## Proteome of wild-type Streptomyces coelicolor and five strains with large chromosomal amplifications or deletions, grown as colonies on SFM agar (rows 1–222 of 1110)

Streptomyces coelicolor colonies produce genetically varied sub-populations, and some of these carry massive amplifications and deletions of chromosome segments. Such strains make more secondary metabolites and antibiotics but grow less well, which suggests a division of labour within the colony. Colonies of the wild type and of five isolated chromosome-change strains were grown for five days on cellophane-covered SFM agar. Whole-colony protein was then measured by label-free quantification.

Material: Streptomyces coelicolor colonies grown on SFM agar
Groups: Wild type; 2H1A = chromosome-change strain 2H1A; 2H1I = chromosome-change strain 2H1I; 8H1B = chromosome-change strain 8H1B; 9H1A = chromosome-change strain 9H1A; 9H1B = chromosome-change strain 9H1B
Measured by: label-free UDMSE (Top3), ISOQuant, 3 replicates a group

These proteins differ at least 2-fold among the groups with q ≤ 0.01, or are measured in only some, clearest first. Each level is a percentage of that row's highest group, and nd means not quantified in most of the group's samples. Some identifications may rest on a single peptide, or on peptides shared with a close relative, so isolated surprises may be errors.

gene_or_accession	protein_name	Wild type	2H1A	2H1I	8H1B	9H1A	9H1B
SCO0795	Elongation factor G-binding protein C-terminal treble-clef zinc-finger domain-containing protein	<1	25	86	22	100	22
SCO5090	Actinorhodin polyketide synthase bifunctional cyclase/dehydratase	<1	22	25	100	35	92
SCO5088	Actinorhodin polyketide putative beta-ketoacyl synthase 2	1	45	45	100	62	90
SCO5087	Actinorhodin polyketide putative beta-ketoacyl synthase 1	1	50	40	100	57	86
SCO2529	Neutral metalloproteinase	100	60	7	30	2	29
SCO5080		3	77	69	100	81	99
SCO3288	Integral membrane protein	100	92	25	52	2	56
SCO5078		2	70	73	100	82	88
nuoB1	NADH-quinone oxidoreductase subunit B 1	92	100	<1	1	<1	1
SCO0179	Zinc-containing dehydrogenase	2	nd	100	60	nd	69
argC	N-acetyl-gamma-glutamyl-phosphate reductase	1	2	100	2	98	3
SCO6075	Calcineurin-like phosphoesterase domain-containing protein	1	3	40	37	100	33
SCO1222	Amidinotransferase	1	<1	94	4	100	2
SCO2238		100	92	5	73	3	68
SCO5081		2	48	51	100	58	94
actIII	Putative ketoacyl reductase	3	75	71	100	87	100
argD	Acetylornithine aminotransferase	<1	<1	86	3	100	2
SCO1626	Cytochrome P450	100	54	3	5	nd	6
SCO5073	Oxidoreductase	4	76	79	100	88	92
pyrB	Aspartate carbamoyltransferase catalytic subunit	4	2	98	3	100	5
SCO5583	Ammonium transporter	100	70	2	48	1	49
SCO0200	UspA domain-containing protein	1	nd	68	84	nd	100
SCO1661	Glycerol-3-phosphate dehydrogenase	2	12	78	20	100	19
lexA	LexA repressor	100	58	6	55	5	53
SCO2822	Decarboxylase	100	60	4	58	3	57
SCO6375	Secreted protein	100	27	2	50	2	42
argB	Acetylglutamate kinase	<1	<1	100	3	97	2
carA	Carbamoyl phosphate synthase small chain	3	5	87	3	100	5
SCO1590	Secreted protein	100	78	5	78	5	71
argJ	Arginine biosynthesis bifunctional protein ArgJ	1	<1	96	3	100	2
pyrD	Dihydroorotate dehydrogenase (quinone)	4	5	85	5	100	5
argF	Ornithine carbamoyltransferase	3	2	87	2	100	2
SCO7404	SAM-dependent methyltransferase	100	9	4	6	4	8
SCO1630		100	81	5	4	7	5
SCO0259	2-deoxy-scyllo-inosamine dehydrogenase	4	7	100	23	5	9
SCO2257	ABC-type xenobiotic transporter	nd	2	36	1	100	2
SCO6281	FAD-binding protein	3	58	41	100	49	84
SCO0408	Probable methyltransferase	4	5	84	6	100	7
argR	Arginine repressor	5	5	100	4	71	4
SCO4947		34	31	2	100	5	94
SCO2625	Uncharacterized N-acetyltransferase SCO2625	7	9	62	5	100	5
glpK1	Glycerol kinase 1	96	93	4	83	3	100
SCO1223		2	3	100	3	95	3
SCO5079		6	75	75	100	77	87
carB	Carbamoyl phosphate synthase large chain	2	3	90	5	100	5
SCO2958	Transcriptional regulator	100	69	6	54	4	50
pyrF	Orotidine 5'-phosphate decarboxylase	6	7	99	6	100	6
SCO0168	Possible regulator protein	6	8	100	52	9	56
SCO0199	Alcohol dehydrogenase	3	18	77	100	16	99
SCO3289	Large membrane protein	100	78	32	51	3	51
SCO5303	Membrane protein	78	71	5	100	nd	93
SCO5071	Hydroxylacyl-CoA dehydrogenase	5	78	57	100	63	98
SCO1086	Transglutaminase-like domain-containing protein	nd	<1	92	2	100	2
actVB	Actinorhodin polyketide dimerase	7	42	21	100	29	97
SCO0335	Secreted protein	nd	3	100	6	4	3
SCO3945		5	19	100	29	67	21
SCO5249	Nucleotide-binding protein	100	58	3	56	1	55
SCO0256	diacetyl reductase [(S)-acetoin forming]	5	13	100	42	2	13
SCO3097	Secreted protein	6	18	59	100	55	67
SCO6749	Histidine kinase/HSP90-like ATPase domain-containing protein	100	99	nd	6	nd	6
gvpA2	Gas vesicle protein A2	100	38	2	18	nd	19
SCO4186	Uncharacterized N-acetyltransferase SCO4186	4	4	72	4	100	6
SCO2910	O-phosphoserine sulfhydrylase	5	11	57	12	100	12
SCO0204	LuxR family two-component response regulator	9	nd	100	70	2	73
SCO0167	UspA domain-containing protein	nd	5	100	53	8	58
SCO5117	Peptide transport system secreted peptide-binding protein	78	100	3	73	nd	92
SCO5075		9	83	71	100	82	95
SCO1557	Lipoprotein	8	11	82	8	100	10
tuf3	Elongation factor Tu-3	6	6	55	4	100	5
argH	Argininosuccinate lyase	4	3	100	5	96	5
SCO3092	Oxidoreductase	7	32	100	43	75	40
SCO0465	Non-heme chloroperoxidase (Chloride peroxidase)	69	91	8	90	12	100
SCO4675	Rpn family recombination-promoting nuclease/putative transposase	100	57	14	39	7	61
SCO7324	Regulatory protein	100	77	10	8	8	8
SCO5461	Guanine-specific ADP-ribosyl transferase	100	79	nd	100	6	88
SCO2935	Transcriptional regulator	9	10	100	13	71	13
SCO4683		6	7	80	8	100	9
SCO4677	Regulatory protein	100	76	19	70	11	65
SCO7699	Nucleotide-binding protein	100	6	3	5	3	4
SCO2473	Nitrate reductase	100	68	7	65	7	56
SCO5270	AAA+ ATPase domain-containing protein	100	16	5	21	6	22
SCO6279	Diaminobutyrate-pyruvate aminotransferase	7	29	84	42	100	34
SCO4141		100	82	6	77	nd	81
SCO0394	PIG-L family deacetylase	6	49	50	96	69	100
SCO6277	Epoxide hydrolase	6	41	51	60	100	49
SCO7269	DinB-like domain-containing protein	42	100	nd	3	nd	nd
pyrR	Bifunctional protein PyrR	4	4	97	5	100	5
SCO4948		28	28	5	100	6	94
SCO2164	Integral membrane efflux protein	10	33	68	19	100	19
SCO5074	Dehydratase	10	71	76	100	84	98
SCO5072	Hydroxylacyl-CoA dehydrogenase	6	80	62	99	62	100
SCO7590		100	5	5	4	7	3
SCO0330	Short chain oxidoreductase	12	10	15	10	100	6
glnD	Bifunctional uridylyltransferase/uridylyl-removing enzyme	89	100	8	77	8	83
SCO5520	L-glutamate gamma-semialdehyde dehydrogenase	6	6	100	6	80	6
SCO3912	Beta-lactamase	12	12	63	10	100	11
SCO7657	Secreted protein	100	2	nd	<1	nd	1
SCO3290	CD-NTase-associated protein 12/Pycsar effector protein TIR domain-containing protein	100	70	34	47	4	43
SCO7191	Secreted protein	100	88	nd	4	nd	nd
SCO3244	Secreted protein	8	5	100	21	43	18
SCO5176	Reductase	100	71	10	41	12	38
SCO5995	Secreted protein	100	36	21	26	10	29
pyrC	Dihydroorotase	3	3	94	6	100	4
SCO6282	3-oxoacyl-[acyl-carrier protein] reductase	9	97	89	95	100	90
hup2	DNA-binding protein HU 2	100	72	9	95	9	96
SCO3463	Phosphorylase	100	68	31	46	9	50
SCO3229	4-hydroxyphenylpyruvic acid dioxygenase	nd	6	100	5	23	5
SCO6264	Reductase	8	28	87	42	100	40
SCO7453	Secreted protein	100	5	1	nd	nd	2
SCO5834	Membrane protein	100	27	9	34	12	33
SCO4873	Class I SAM-dependent methyltransferase	24	77	7	100	8	100
asnO	L-asparagine oxygenase	nd	5	100	14	38	13
SCO4881	Polysaccharide biosynthesis related protein	100	73	6	65	nd	60
SCO3486	3,6-anhydro-alpha-L-galactose dehydrogenase	100	10	69	22	4	16
SCO0198	UspA domain-containing protein	12	10	71	93	8	100
SCO1905	TROVE domain-containing protein	nd	6	88	nd	100	nd
SCO4920	DeoR-family transcriptional regulator	100	82	12	24	5	25
cyc2	Germacradienol/geosmin synthase	100	16	nd	9	nd	9
pstB	Phosphate import ATP-binding protein PstB	63	100	13	90	9	86
SCO7271	Ion channel subunit	30	100	3	nd	nd	nd
SCO0922	Reductase iron-sulfur protein	10	17	27	9	100	9
SCO1628		100	82	nd	7	nd	8
SCO1993	Methyltransferase domain-containing protein	100	81	12	83	15	89
glnR	Transcriptional regulatory protein GlnR	100	54	11	74	8	66
SCO1366	Transcription regulator PadR N-terminal domain-containing protein	11	35	100	37	44	44
SCO7511		100	6	19	10	13	11
SCO7073	phosphoenolpyruvate--glycerone phosphotransferase	100	72	14	73	12	55
SCO5973	Phosphatase	12	12	59	8	100	nd
SCO2210		90	100	11	88	2	85
SCO1868	Aminotransferase class V domain-containing protein	16	20	87	33	100	27
SCO0923	succinate dehydrogenase	6	14	50	11	100	7
recN	DNA repair protein RecN	16	21	80	22	100	25
SCO3790	PhoX family protein	72	100	10	99	13	92
SCO4774	glycerol-3-phosphate dehydrogenase	100	71	16	71	14	74
pdxS	Pyridoxal 5'-phosphate synthase subunit PdxS	20	17	94	24	100	27
SCO6621	Pyrrolo-quinoline quinone repeat domain-containing protein	34	100	13	64	13	67
SCO1624	Acetyltransferase	17	13	81	10	100	9
SCO2532	PhoH-like protein	17	30	91	26	100	25
SCO7028	Sugar-binding lipoprotein	100	79	10	61	11	41
SCO2253	HTH cro/C1-type domain-containing protein	100	55	11	47	16	57
aroA2	3-phosphoshikimate 1-carboxyvinyltransferase 2	12	15	87	23	100	20
SCO0254	Dienelactone hydrolase domain-containing protein	11	10	100	14	nd	7
SCO0592	FAD-binding PCMH-type domain-containing protein	100	50	8	56	10	57
SCO0654	Coenzyme Q-binding protein COQ10 START domain-containing protein	100	59	8	59	8	77
SCO5116		100	80	19	46	14	44
SCO5584		44	37	2	99	3	100
SCO4684		17	10	61	14	100	17
SCO1968	Secreted hydrolase	50	72	13	100	14	96
SCO5693	Probable acyl-CoA dehydrogenase FadE10	100	80	12	84	15	96
SCO0247	Sporulation protein	30	7	100	15	nd	6
SCO2035	Membrane protein	100	60	8	48	10	46
SCO0930	Lipoprotein	13	100	31	70	18	75
SCO5533	Lipid/polyisoprenoid-binding YceI-like domain-containing protein	99	99	16	93	17	100
SCO6091	Integral membrane protein	nd	10	75	18	100	18
ilvE	Probable branched-chain-amino-acid aminotransferase	18	29	77	30	100	30
SCO4399	Transcriptional regulator	100	22	8	42	7	36
SCO3835	Dehydrogenase	17	100	30	43	12	44
SCO5466	Hydrolase	100	62	20	57	15	48
SCO2407	Aldose 1-epimerase	12	9	100	15	25	13
bfr	Bacterioferritin	44	100	5	55	18	64
SCO5028	Protein PhoH2	100	48	10	51	15	49
SCO3780	Sugar hydrolase	100	33	11	42	13	42
SCO5389	Uncharacterized protein	8	20	66	26	100	29
SCO5114		100	81	19	43	14	46
SCO0331	Short chain oxidoreductase (Putative secreted protein)	13	26	51	36	100	25
SCO1163	ER-bound oxygenase mpaB/mpaB'/Rubber oxygenase catalytic domain-containing protein	100	66	15	65	18	64
SCO1453	Luciferase-like domain-containing protein	39	82	19	100	22	96
SCO7443		100	4	6	4	6	3
SCO6476	Adenylosuccinate lyase	100	78	24	61	19	58
SCO6440	Putative (5-formylfuran-3-yl)methyl phosphate synthase	100	8	10	13	16	7
SCO1432	Membrane protein	81	79	16	100	18	84
SCO2913	CysO-cysteine peptidase	9	29	77	38	100	33
pckG	Phosphoenolpyruvate carboxykinase [GTP]	16	16	100	16	71	18
ilvD	Dihydroxy-acid dehydratase	21	20	96	27	100	26
SCO1860	Secreted protein	100	99	11	99	3	96
SCO3721	carbonic anhydrase	100	66	19	62	14	59
glnA2	Gamma-glutamylpolyamine synthetase GlnA2	100	80	16	74	18	71
SCO1546	aminodeoxychorismate lyase	20	24	83	25	100	26
SCO3086	Lipoprotein	62	94	27	87	16	100
SCO6283	NAD(P)-binding domain-containing protein	6	25	76	60	100	32
SCO3487	Hydrolase	78	5	100	9	17	8
SCO0909	Microbial-type PARG catalytic domain-containing protein	18	20	89	15	100	19
SCO5439	UvrD-like helicase ATP-binding domain-containing protein	13	12	65	13	100	17
SCO5115		100	88	23	50	18	50
SCO5101	SPOR domain-containing protein	13	42	97	72	100	86
SCO5864	DUF4193 domain-containing protein	100	nd	7	10	7	13
SCO2634	Uncharacterized protein	15	17	60	20	100	24
SCO5100	GntR-family regulatory protein	100	50	nd	12	nd	12
SCO3484	Secreted sugar-binding protein	100	12	98	37	8	24
SCO5716	Peptide transport system secreted peptide binding protein	100	23	9	19	4	19
malR	HTH-type transcriptional regulator MalR	100	87	20	71	17	72
SCO0208	Pyruvate, phosphate dikinase	33	15	25	81	nd	100
SCO4244	Uncharacterized protein	16	25	97	34	100	34
SCO4880	N-acylneuraminate cytidylyltransferase	94	96	11	100	17	93
SCO4038		100	80	14	70	13	72
SCO0158	Oxidoreductase	nd	nd	100	11	nd	6
SCO1529	Membrane protein	100	51	13	51	10	47
SCO2523	CobQ/CobB/MinD/ParA nucleotide binding domain-containing protein	100	34	19	35	14	35
sti1	Subtilase-type protease inhibitor	20	12	100	16	92	12
SCO2494	Pyruvate, phosphate dikinase	20	60	42	100	52	98
SCO0137	Ascorbate-specific PTS system EIIA component	8	nd	100	16	nd	nd
SCO4883	Peptidase	11	6	76	nd	100	nd
SCO2478	Reductase	15	29	89	20	100	24
SCO2404	Sugar-binding receptor	26	21	100	27	39	21
SCO5975		100	59	19	39	17	33
SCO3008	Two-component system response regulator	100	40	18	47	18	53
SCO0170	CBS domain-containing protein	17	11	100	38	nd	37
SCO7286	Oxidoreducatse	86	100	7	nd	nd	nd
SCO7701	Geranyl diphosphate 2-C-methyltransferase	100	10	17	15	18	15
SCO1050	DNA protection protein	100	69	16	67	16	89
SCO3540		100	62	20	71	16	73
SCO1908	Large secreted protein	100	98	15	92	27	81
chdC	Coproheme decarboxylase	26	37	98	49	100	52
SCO1872	Glycerol operon regulatory protein	14	29	14	100	15	89
SCO6411	Hydrolase	100	52	11	91	21	74
leuD	3-isopropylmalate dehydratase small subunit	21	29	65	42	100	36
SCO0683	Roadblock/LAMTOR2 domain-containing protein	56	100	21	49	18	48
SCO5029	Secreted protein	84	87	13	100	20	99
SCO2183		22	50	78	68	100	63
nadA	Quinolinate synthase	19	43	100	30	95	29
SCO4545	Transposase (putative) YhgA-like domain-containing protein	87	68	19	59	19	100
SCO4879	Uncharacterized protein	87	100	16	93	18	95

Enzymes of the actinorhodin polyketide cluster, including the ketosynthases, the cyclase and ActIII ketoreductase, are barely detected in the wild type but are abundant in most of the chromosome-change strains. This fits the higher antibiotic output these strains are known for. Arginine biosynthesis enzymes (ArgB, ArgC, ArgD, ArgJ) and pyrimidine enzymes (PyrB, PyrD, CarA) are high only in 2H1I and 9H1A. Because the strains differ by gains and losses of large chromosome segments, some of the differences probably reflect changes in gene copy number rather than regulation.